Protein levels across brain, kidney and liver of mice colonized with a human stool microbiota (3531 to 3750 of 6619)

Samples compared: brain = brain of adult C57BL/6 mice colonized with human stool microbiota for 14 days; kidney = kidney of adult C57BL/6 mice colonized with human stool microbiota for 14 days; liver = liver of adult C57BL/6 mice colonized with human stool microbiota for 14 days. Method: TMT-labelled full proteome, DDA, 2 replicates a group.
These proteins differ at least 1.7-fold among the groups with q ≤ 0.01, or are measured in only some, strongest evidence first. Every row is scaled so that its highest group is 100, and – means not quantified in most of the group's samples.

ADP-ribosylation factor-like protein 4A (Arl4a) [P61213]: brain = 37, kidney = 64, liver = 100; CMP-N-acetylneuraminate-beta-1,4-galactoside alpha-2,3-sialyltransferase (St3gal3) [P97325]: brain = 50, kidney = 38, liver = 100; Immunoglobulin heavy variable 1-62-2 (Ighv1-62-2) [A0A075B680]: brain = 29, kidney = 89, liver = 100; GRAM domain-containing protein 2B (Gramd2b) [Q6PEM6]: brain = 38, kidney = 83, liver = 100; Ras-related protein Ral-B (Ralb) [Q9JIW9]: brain = 46, kidney = 100, liver = 38; Pleckstrin-2 (Plek2) [Q9WV52]: brain = 37, kidney = 100, liver = 92; Sphingosine-1-phosphate lyase 1 (Sgpl1) [Q8R0X7]: brain = 37, kidney = 58, liver = 100; Band 4.1-like protein 5 (Epb41l5) [Q8BGS1]: brain = 38, kidney = 100, liver = 66; A-type potassium channel modulatory protein KCNIP2 (Kcnip2) [Q9JJ69]: brain = 100, kidney = 37, liver = 38; Tight junction-associated protein 1 (Tjap1) [Q9DCD5]: brain = 22, kidney = 100, liver = 61; Dystrophin-related protein 2 (Drp2) [Q05AA6]: brain = 100, kidney = 38, liver = 51; Zinc finger protein ZIC 1 (Zic1) [P46684]: brain = 100, kidney = 22, liver = 91; Platelet-activating factor acetylhydrolase IB subunit beta (Pafah1b1) [P63005]: brain = 100, kidney = 42, liver = 38; Rho GTPase-activating protein 35 (Arhgap35) [Q91YM2]: brain = 100, kidney = 38, liver = 46; Mitochondrial pyruvate carrier 1 (Mpc1) [P63030]: brain = 38, kidney = 100, liver = 59; Protein mono-ADP-ribosyltransferase PARP3 (Parp3) [Q3ULW8]: brain = 38, kidney = 75, liver = 100; GTPase IMAP family member 5 (Gimap5) [Q8BWF2]: brain = 38, kidney = 100, liver = 77; Arf-GAP with SH3 domain, ANK repeat and PH domain-containing protein 1 (Asap1) [Q9QWY8]: brain = 100, kidney = 38, liver = 38; Dynactin subunit 6 (Dctn6) [Q9WUB4]: brain = 100, kidney = 51, liver = 38; Solute carrier family 7 member 13 (Slc7a13) [Q91WN3]: brain = 62, kidney = 100, liver = 34; Ceroid-lipofuscinosis, neuronal 6 (Cln6) [Q3U466]: brain = 69, kidney = 100, liver = 36; Deoxycytidine kinase (Dck) [P43346]: brain = 100, kidney = 38, liver = 52; Actin-related protein 2/3 complex subunit 5-like protein (Arpc5l) [Q9D898]: brain = 100, kidney = 38, liver = 41; Low-density lipoprotein receptor-related protein 12 (Lrp12) [Q8BUJ9]: brain = 100, kidney = 38, liver = 41; Mitochondrial pyruvate carrier 2 (Mpc2) [Q9D023]: brain = 38, kidney = 100, liver = 57; Sodium/potassium/calcium exchanger 3 (Slc24a3) [Q99PD7]: brain = 100, kidney = 36, liver = 36; Rho guanine nucleotide exchange factor 10 (Arhgef10) [Q8C033]: brain = 100, kidney = 45, liver = 38.
Islet cell autoantigen 1-like protein (Ica1l) [Q3TY65]: brain = 100, kidney = 29, liver = 47; Mannosyl-oligosaccharide glucosidase (Mogs) [Q80UM7]: brain = 37, kidney = 47, liver = 100; Protein Niban 2 (Niban2) [Q8R1F1]: brain = 57, kidney = 100, liver = 38; Calsyntenin-3 (Clstn3) [Q99JH7]: brain = 100, kidney = 38, liver = 46; Transmembrane protein 121B (Tmem121b) [Q99MX7]: brain = 100, kidney = 38, liver = 38; CXADR-like membrane protein (Clmp) [Q8R373]: brain = 100, kidney = 41, liver = 30; Transforming growth factor-beta-induced protein ig-h3 (Tgfbi) [P82198]: brain = 38, kidney = 100, liver = 95; Raftlin (Rftn1) [Q6A0D4]: brain = 100, kidney = 61, liver = 38; RRP15-like protein (Rrp15) [Q9CYX7]: brain = 38, kidney = 62, liver = 100; Pituitary tumor-transforming gene 1 protein-interacting protein (Pttg1ip) [Q8R143]: brain = 38, kidney = 100, liver = 78; Coatomer subunit alpha (Copa) [Q8CIE6]: brain = 38, kidney = 76, liver = 100; von Willebrand factor A domain-containing protein 2 (Vwa2) [Q70UZ7]: brain = 38, kidney = 100, liver = 66; X-ray repair cross-complementing protein 6 (Xrcc6) [P23475]: brain = 38, kidney = 89, liver = 100; Selenocysteine-specific elongation factor (Eefsec) [Q9JHW4]: brain = 38, kidney = 60, liver = 100; Leucine-rich repeat LGI family member 4 (Lgi4) [Q8K1S1]: brain = 100, kidney = 36, liver = 39; Prolow-density lipoprotein receptor-related protein 1 (Lrp1) [Q91ZX7]: brain = 78, kidney = 38, liver = 100; GTPase NRas (Nras) [P08556]: brain = 100, kidney = 43, liver = 38; Chromodomain-helicase-DNA-binding protein 5 (Chd5) [A2A8L1]: brain = 100, kidney = 44, liver = 37; Carbonyl reductase [NADPH] 3 (Cbr3) [Q8K354]: brain = 100, kidney = 37, liver = 40; Glucose-6-phosphate isomerase (Gpi) [P06745]: brain = 100, kidney = 57, liver = 38; Ectonucleoside triphosphate diphosphohydrolase 8 (Entpd8) [Q8K0L2]: brain = 37, kidney = 67, liver = 100; Insulin-like growth factor-binding protein complex acid labile subunit (Igfals) [P70389]: brain = 38, kidney = 79, liver = 100; Macrophage galactose N-acetyl-galactosamine specific lectin 2 isoform i (Mgl2) [A9XX86]: brain = 37, kidney = 100, liver = 47; Ecotropic viral integration site 5-like (Evi5l) [H3BKQ3]: brain = 100, kidney = 40, liver = 38; Signal transducer and activator of transcription 2 (Stat2) [Q9WVL2]: brain = 50, kidney = 38, liver = 100; Neuropeptide Y receptor type 1 (Npy1r) [Q04573]: brain = 100, kidney = 37, liver = 45; Glucose-6-phosphatase 3 (G6pc3) [Q6NSQ9]: brain = 98, kidney = 100, liver = 37.
Galactokinase (Galk1) [Q9R0N0]: brain = 38, kidney = 63, liver = 100; Kelch domain-containing protein 9 (Klhdc9) [Q3USL1]: brain = 100, kidney = 55, liver = 38; Xylosyl- and glucuronyltransferase LARGE1 (Large1) [Q9Z1M7]: brain = 100, kidney = 38, liver = 63; Dematin (Dmtn) [Q9WV69]: brain = 100, kidney = 67, liver = 37; ATP-binding cassette sub-family C member 4 (Abcc4) [E9Q236]: brain = 55, kidney = 100, liver = 38; Calcium uniporter protein, mitochondrial (Mcu) [Q3UMR5]: brain = 100, kidney = 45, liver = 38; mRNA cap guanine-N(7) methyltransferase (Rnmt) [Q9D0L8]: brain = 100, kidney = 38, liver = 48; Protein Shroom1 (Shroom1) [Q5SX79]: brain = 89, kidney = 38, liver = 100; Calsenilin (Kcnip3) [Q9QXT8]: brain = 100, kidney = 34, liver = 40; RUN and FYVE domain-containing protein 2 (Rufy2) [Q8R4C2]: brain = 100, kidney = 55, liver = 36; Rho GTPase-activating protein 23 (Arhgap23) [Q69ZH9]: brain = 100, kidney = 38, liver = 46; Sodium leak channel NALCN (Nalcn) [Q8BXR5]: brain = 100, kidney = 38, liver = 40; Hematopoietic progenitor cell antigen CD34 (Cd34) [Q64314]: brain = 100, kidney = 74, liver = 38; Protein tyrosine phosphatase domain-containing protein 1 (Ptpdc1) [Q6NZK8]: brain = 100, kidney = 53, liver = 37; N-acylethanolamine-hydrolyzing acid amidase (Naaa) [Q9D7V9]: brain = 46, kidney = 100, liver = 38; 3-hydroxyisobutyryl-CoA hydrolase, mitochondrial (Hibch) [Q8QZS1]: brain = 37, kidney = 84, liver = 100; Zinc finger MYND domain-containing protein 10 (Zmynd10) [Q99ML0]: brain = 45, kidney = 100, liver = 38; Beta-galactoside alpha-2,6-sialyltransferase 1 (St6gal1) [Q64685]: brain = 36, kidney = 73, liver = 100; Friend virus susceptibility protein 1 (Fv1) [P70213]: brain = 100, kidney = 41, liver = 38; Low-density lipoprotein receptor-related protein 1B (Lrp1b) [Q9JI18]: brain = 100, kidney = 38, liver = 45; Protein phosphatase 1 regulatory subunit 1A (Ppp1r1a) [Q9ERT9]: brain = 77, kidney = 100, liver = 35; Xaa-Pro dipeptidase (Pepd) [Q11136]: brain = 38, kidney = 100, liver = 40; Prolyl endopeptidase-like (Prepl) [Q8C167]: brain = 100, kidney = 34, liver = 33; Dynein light chain roadblock-type 1 (Dynlrb1) [P62627]: brain = 100, kidney = 51, liver = 38; Thioredoxin-related transmembrane protein 2 (Tmx2) [Q9D710]: brain = 100, kidney = 50, liver = 38; Prostamide/prostaglandin F synthase (Prxl2b) [Q9DB60]: brain = 100, kidney = 38, liver = 53; Immunoglobulin superfamily DCC subclass member 4 (Igdcc4) [Q9EQS9]: brain = 100, kidney = 38, liver = 51.
Peroxisomal ATPase PEX1 (Pex1) [Q5BL07]: brain = 38, kidney = 89, liver = 100; Uncharacterized protein C8orf34 homolog (Q8BZJ8): brain = 100, kidney = 38, liver = 43; Pigment epithelium-derived factor (Serpinf1) [P97298]: brain = 34, kidney = 100, liver = 86; Protein FAM135B (Fam135b) [Q9DAI6]: brain = 100, kidney = 34, liver = 35; Deoxynucleoside triphosphate triphosphohydrolase SAMHD1 (Samhd1) [Q60710]: brain = 38, kidney = 78, liver = 100; Protein sprouty homolog 2 (Spry2) [Q9QXV8]: brain = 100, kidney = 33, liver = 56; Transcription factor Jun (Jun) [P05627]: brain = 100, kidney = 40, liver = 39; Dedicator of cytokinesis protein 3 (Dock3) [Q8CIQ7]: brain = 100, kidney = 38, liver = 37; Cytoskeleton-associated protein 5 (Ckap5) [A2AGT5]: brain = 100, kidney = 44, liver = 38; DCC-interacting protein 13-alpha (Appl1) [Q8K3H0]: brain = 100, kidney = 49, liver = 38; Protocadherin 11 X-linked (Pcdh11x) [F6ZNL5]: brain = 100, kidney = 35, liver = 62; Glutamate receptor ionotropic, NMDA 2D (Grin2d) [Q03391]: brain = 100, kidney = 38, liver = 43; Choline-phosphate cytidylyltransferase A (Pcyt1a) [P49586]: brain = 38, kidney = 88, liver = 100; Heat shock-related 70 kDa protein 2 (Hspa2) [P17156]: brain = 100, kidney = 49, liver = 38; Myotubularin-related protein 5 (Sbf1) [Q6ZPE2]: brain = 100, kidney = 40, liver = 39; Actin, cytoplasmic 2 (Actg1) [P63260]: brain = 100, kidney = 72, liver = 35; ATP-dependent translocase ABCB1 (Abcb1a) [P21447]: brain = 100, kidney = 38, liver = 63; Acylglycerol kinase, mitochondrial (Agk) [Q9ESW4]: brain = 100, kidney = 66, liver = 38; Mitogen-activated protein kinase kinase kinase 12 (Map3k12) [Q60700]: brain = 100, kidney = 40, liver = 32; Protein DENND6B (Dennd6b) [Q9D9V7]: brain = 100, kidney = 41, liver = 37; Large ribosomal subunit protein eL30 (Rpl30) [P62889]: brain = 36, kidney = 65, liver = 100; NAD-dependent protein deacylase sirtuin-6 (Sirt6) [P59941]: brain = 30, kidney = 88, liver = 100; EGF-containing fibulin-like extracellular matrix protein 1 (Efemp1) [Q8BPB5]: brain = 38, kidney = 100, liver = 61; Ceramide kinase (Cerk) [Q8K4Q7]: brain = 100, kidney = 35, liver = 72; Homeobox protein EMX1 (Emx1) [Q04742]: brain = 48, kidney = 100, liver = 36; Rho guanine nucleotide exchange factor TIAM1 (Tiam1) [Q60610]: brain = 100, kidney = 39, liver = 42; Josephin-2 (Josd2) [Q9CR30]: brain = 100, kidney = 38, liver = 36.
Sphingosine-1-phosphate phosphatase 1 (Sgpp1) [Q9JI99]: brain = 38, kidney = 100, liver = 76; Protocadherin 1 (Pcdh1) [Q8CFX3]: brain = 100, kidney = 39, liver = 43; cGMP-inhibited 3',5'-cyclic phosphodiesterase 3B (Pde3b) [Q61409]: brain = 38, kidney = 50, liver = 100; Serine/threonine-protein kinase TAO3 (Taok3) [Q8BYC6]: brain = 38, kidney = 44, liver = 100; Mitochondrial thiamine pyrophosphate carrier (Slc25a19) [Q9DAM5]: brain = 66, kidney = 100, liver = 38; Putative nuclease HARBI1 (Harbi1) [Q8BR93]: brain = 100, kidney = 37, liver = 58; Protein phosphatase 1 regulatory subunit 12B (Ppp1r12b) [Q8BG95]: brain = 100, kidney = 53, liver = 38; Leucine carboxyl methyltransferase 1 (Lcmt1) [A0A0U1RNF2]: brain = 100, kidney = 46, liver = 38; Suppressor of SWI4 1 homolog (Ppan) [Q91YU8]: brain = 38, kidney = 60, liver = 100; Rho GTPase-activating protein 27 (Arhgap27) [A2AB59]: brain = 51, kidney = 100, liver = 38; Cystatin E/M (Cst6) [Q9D1B1]: brain = 33, kidney = 100, liver = 54; Interleukin-13 receptor subunit alpha-1 (Il13ra1) [O09030]: brain = 38, kidney = 100, liver = 65; Leucine-rich repeat transmembrane neuronal protein 3 (Lrrtm3) [Q8BZ81]: brain = 100, kidney = 33, liver = 32; Acidic fibroblast growth factor intracellular-binding protein (Fibp) [Q9JI19]: brain = 100, kidney = 37, liver = 39; Plasma kallikrein (Klkb1) [P26262]: brain = 37, kidney = 69, liver = 100; SWI/SNF-related matrix-associated actin-dependent regulator of chromatin subfamily D member 3 (Smarcd3) [Q6P9Z1]: brain = 100, kidney = 65, liver = 38; Flotillin-2 (Flot2) [Q60634]: brain = 100, kidney = 43, liver = 39; Probable E3 ubiquitin-protein ligase HECTD2 (Hectd2) [Q8CDU6]: brain = 100, kidney = 34, liver = 44; Nuclear receptor-binding protein 2 (Nrbp2) [Q91V36]: brain = 100, kidney = 39, liver = 44; Prickle-like protein 1 (Prickle1) [Q3U5C7]: brain = 100, kidney = 39, liver = 85; G-protein-signaling modulator 1 (Gpsm1) [Q6IR34]: brain = 100, kidney = 39, liver = 43; Chloride channel protein ClC-Ka (Clcnka) [Q9WUB7]: brain = 39, kidney = 100, liver = 41; Ephrin type-B receptor 3 (Ephb3) [P54754]: brain = 100, kidney = 41, liver = 39; Proline and serine-rich protein 2 (Proser2) [Q8C5R2]: brain = 39, kidney = 40, liver = 100; TRPM8 channel-associated factor 1 (Tcaf1) [Q8BNE1]: brain = 100, kidney = 40, liver = 39; 3-hydroxy-3-methylglutaryl-coenzyme A reductase (Hmgcr) [Q01237]: brain = 38, kidney = 61, liver = 100; Tetratricopeptide repeat protein 8 (Ttc8) [Q8VD72]: brain = 100, kidney = 73, liver = 35.
Leucine-rich repeat transmembrane neuronal protein 2 (Lrrtm2) [Q8BGA3]: brain = 100, kidney = 39, liver = 46; Protein unc-79 homolog (Unc79) [Q0KK59]: brain = 100, kidney = 39, liver = 40; 5'-nucleotidase domain-containing protein 1 (Nt5dc1) [Q8C5P5]: brain = 39, kidney = 92, liver = 100; Class II histocompatibility antigen, M beta 1 chain (H2-DMb1) [P35737]: brain = 35, kidney = 100, liver = 100; E3 ubiquitin-protein ligase RNF170 (Rnf170) [Q8CBG9]: brain = 100, kidney = 39, liver = 47; Beta-galactosidase (Glb1) [P23780]: brain = 37, kidney = 100, liver = 51; Sphingosine 1-phosphate receptor 1 (S1pr1) [O08530]: brain = 100, kidney = 45, liver = 34; Basal cell adhesion molecule (Bcam) [Q9R069]: brain = 42, kidney = 100, liver = 39; AMMECR1-like protein (Ammecr1l) [Q8JZZ6]: brain = 39, kidney = 89, liver = 100; Semaphorin-4F (Sema4f) [Q9Z123]: brain = 100, kidney = 35, liver = 38; Coordinator of PRMT5 and differentiation stimulator (Coprs) [Q9CQ13]: brain = 100, kidney = 96, liver = 33; Cadherin-6 (Cdh6) [P97326]: brain = 100, kidney = 46, liver = 32; Carboxypeptidase N subunit 2 (Cpn2) [Q9DBB9]: brain = 38, kidney = 78, liver = 100; Trafficking protein particle complex subunit 9 (Trappc9) [Q3U0M1]: brain = 100, kidney = 55, liver = 37; Glycerophosphodiester phosphodiesterase domain-containing protein 5 (Gdpd5) [Q640M6]: brain = 100, kidney = 40, liver = 32; Interferon regulatory factor 3 (Irf3) [P70671]: brain = 38, kidney = 64, liver = 100; Lysosomal phospholipase A and acyltransferase (Pla2g15) [Q8VEB4]: brain = 51, kidney = 38, liver = 100; Interleukin-1 receptor-associated kinase 4 (Irak4) [Q8R4K2]: brain = 39, kidney = 74, liver = 100; Transmembrane protease serine 2 (Tmprss2) [Q9JIQ8]: brain = 100, kidney = 28, liver = 37; Thyroxine-binding globulin (Serpina7) [P61939]: brain = 38, kidney = 71, liver = 100; E3 ubiquitin-protein ligase Trim36 (Trim36) [Q80WG7]: brain = 100, kidney = 37, liver = 35; RIKEN cDNA 2210010C04 gene (2210010C04Rik) [Q9CPN9]: brain = 21, kidney = 21, liver = 100; Piezo-type mechanosensitive ion channel component 1 (Piezo1) [E2JF22]: brain = 39, kidney = 100, liver = 43; Oxysterol-binding protein (Osbpl7) [A2A716]: brain = 100, kidney = 42, liver = 38; Inositol-tetrakisphosphate 1-kinase (Itpk1) [Q8BYN3]: brain = 100, kidney = 39, liver = 41; Phosphatidate phosphatase LPIN3 (Lpin3) [Q99PI4]: brain = 39, kidney = 100, liver = 84; tRNA pseudouridine synthase Pus10 (Pus10) [Q9D3U0]: brain = 39, kidney = 79, liver = 100.
Acetyl-coenzyme A transporter 1 (Slc33a1) [Q99J27]: brain = 35, kidney = 100, liver = 70; Retinitis pigmentosa 1-like 1 protein (Rp1l1) [Q8CGM2]: brain = 39, kidney = 80, liver = 100; Dual specificity calcium/calmodulin-dependent 3',5'-cyclic nucleotide phosphodiesterase 1A (Pde1a) [Q61481]: brain = 100, kidney = 44, liver = 39; Lysosome membrane protein 2 (Scarb2) [O35114]: brain = 46, kidney = 39, liver = 100; Protein O-linked-mannose beta-1,4-N-acetylglucosaminyltransferase 2 (Pomgnt2) [Q8BW41]: brain = 100, kidney = 55, liver = 39; Leucine-rich repeat and immunoglobulin-like domain-containing nogo receptor-interacting protein 2 (Lingo2) [Q3URE9]: brain = 100, kidney = 34, liver = 39; Carboxypeptidase N catalytic chain (Cpn1) [Q9JJN5]: brain = 39, kidney = 83, liver = 100; G protein-regulated inducer of neurite outgrowth 3 (Gprin3) [Q8BWS5]: brain = 100, kidney = 39, liver = 89; Deubiquitinating protein VCPIP1 (Vcpip1) [Q8CDG3]: brain = 100, kidney = 39, liver = 53; Zinc finger CCCH domain-containing protein 10 (Zc3h10) [Q8R205]: brain = 100, kidney = 42, liver = 39; Guanylate cyclase soluble subunit beta-1 (Gucy1b1) [O54865]: brain = 100, kidney = 42, liver = 39; Sodium/hydrogen exchanger 9 (Slc9a9) [Q8BZ00]: brain = 100, kidney = 38, liver = 96; Mucosa-associated lymphoid tissue lymphoma translocation protein 1 homolog (Malt1) [Q2TBA3]: brain = 39, kidney = 100, liver = 55; GTPase IMAP family member 1 (Gimap1) [P70224]: brain = 39, kidney = 100, liver = 67; Necdin (Ndn) [P25233]: brain = 100, kidney = 46, liver = 39; Cytohesin-4 (Cyth4) [Q80YW0]: brain = 31, kidney = 90, liver = 100; BTB/POZ domain-containing protein KCTD4 (Kctd4) [Q9D7X1]: brain = 100, kidney = 39, liver = 45; Galactosylgalactosylxylosylprotein 3-beta-glucuronosyltransferase 2 (B3gat2) [P59270]: brain = 39, kidney = 100, liver = 50; Caspase recruitment domain-containing protein 10 (Card10) [P58660]: brain = 39, kidney = 100, liver = 62; E3 ubiquitin-protein ligase NEDD4-like (Nedd4l) [Q8CFI0]: brain = 100, kidney = 69, liver = 39; Microtubule-associated protein 1S (Map1s) [Q8C052]: brain = 100, kidney = 51, liver = 39; TRIO and F-actin-binding protein (Triobp) [Q99KW3]: brain = 39, kidney = 100, liver = 79; Pyruvate dehydrogenase phosphatase regulatory subunit, mitochondrial (Pdpr) [Q7TSQ8]: brain = 100, kidney = 70, liver = 39; Solute carrier family 53 member 1 (Xpr1) [Q9Z0U0]: brain = 100, kidney = 80, liver = 39; Alpha/beta hydrolase domain-containing protein 17B (Abhd17b) [Q7M759]: brain = 100, kidney = 38, liver = 50; DEP domain-containing protein 7 (Depdc7) [Q91WS7]: brain = 39, kidney = 91, liver = 100; Multiple C2 and transmembrane domain-containing protein 2 (Mctp2) [Q5RJH2]: brain = 40, kidney = 39, liver = 100.
Collagen alpha-5(VI) chain (Col6a5) [A6H584]: brain = 39, kidney = 100, liver = 73; Potassium/sodium hyperpolarization-activated cyclic nucleotide-gated channel 3 (Hcn3) [O88705]: brain = 100, kidney = 39, liver = 48; Tachykinin-3 (Tac3) [P55099]: brain = 100, kidney = 37, liver = 57; DnaJ homolog subfamily A member 4 (Dnaja4) [Q9JMC3]: brain = 100, kidney = 68, liver = 39; 3',5'-cyclic-AMP phosphodiesterase 4D (Pde4d) [Q01063]: brain = 100, kidney = 43, liver = 39; Glucose-6-phosphate 1-dehydrogenase X (G6pdx) [Q00612]: brain = 100, kidney = 88, liver = 39; Nuclear RNA export factor 3 (Nxf3) [Q4ZGD9]: brain = 39, kidney = 70, liver = 100; Stomatin (Stom) [P54116]: brain = 39, kidney = 70, liver = 100; BAG family molecular chaperone regulator 2 (Bag2) [Q91YN9]: brain = 81, kidney = 100, liver = 39; Transmembrane protein 141 (Tmem141) [A2AJB2]: brain = 38, kidney = 62, liver = 100; Solute carrier family 25 member 48 (Slc25a48) [Q8BW66]: brain = 33, kidney = 100, liver = 63; CAAX prenyl protease 1 homolog (Zmpste24) [Q80W54]: brain = 39, kidney = 100, liver = 92; Protein transport protein Sec61 subunit alpha isoform 2 (Sec61a2) [Q9JLR1]: brain = 100, kidney = 39, liver = 40; Matrin-3 (Matr3) [Q8K310]: brain = 100, kidney = 39, liver = 40; Cyclin-dependent kinase inhibitor 1C (Cdkn1c) [P49919]: brain = 39, kidney = 100, liver = 47; E3 ubiquitin-protein ligase RNF126 (Rnf126) [Q91YL2]: brain = 100, kidney = 39, liver = 45; Hect domain and RLD 3 (Herc3) [A6H6S0]: brain = 48, kidney = 39, liver = 100; Rho guanine nucleotide exchange factor 7 (Arhgef7) [Q9ES28]: brain = 100, kidney = 59, liver = 39; Mitochondrial brown fat uncoupling protein 1 (Ucp1) [P12242]: brain = 24, kidney = 100, liver = 29; Small ribosomal subunit protein uS14 (Rps29) [P62274]: brain = 39, kidney = 58, liver = 100; Cyclin-dependent kinase-like 1 (Cdkl1) [Q8CEQ0]: brain = 39, kidney = 100, liver = 61; Trophoblast glycoprotein-like (Tpbgl) [Q8C013]: brain = 100, kidney = 39, liver = 93; Ubiquinol-cytochrome c reductase complex assembly factor 5 (Uqcc5) [Q8C1Q6]: brain = 39, kidney = 100, liver = 61; Max-like protein X (Mlx) [O08609]: brain = 39, kidney = 54, liver = 100; Guanylate-binding protein 6 (Gbp6) [A0A0G2JDV3]: brain = 36, kidney = 60, liver = 100; Lysophosphatidylserine lipase ABHD12 (Abhd12) [Q99LR1]: brain = 100, kidney = 39, liver = 46; MAM domain-containing glycosylphosphatidylinositol anchor protein 1 (Mdga1) [Q0PMG2]: brain = 100, kidney = 36, liver = 47.
Membrane-associated guanylate kinase, WW and PDZ domain-containing protein 1 (Magi1) [Q6RHR9]: brain = 100, kidney = 39, liver = 50; LLGL scribble cell polarity complex component 2 (Llgl2) [Q3TJ91]: brain = 39, kidney = 100, liver = 68; Mitotic interactor and substrate of PLK1 (Misp) [Q9D279]: brain = 39, kidney = 100, liver = 56; SMC5-SMC6 complex localization factor protein 1 (Slf1) [Q8R3P9]: brain = 100, kidney = 44, liver = 39.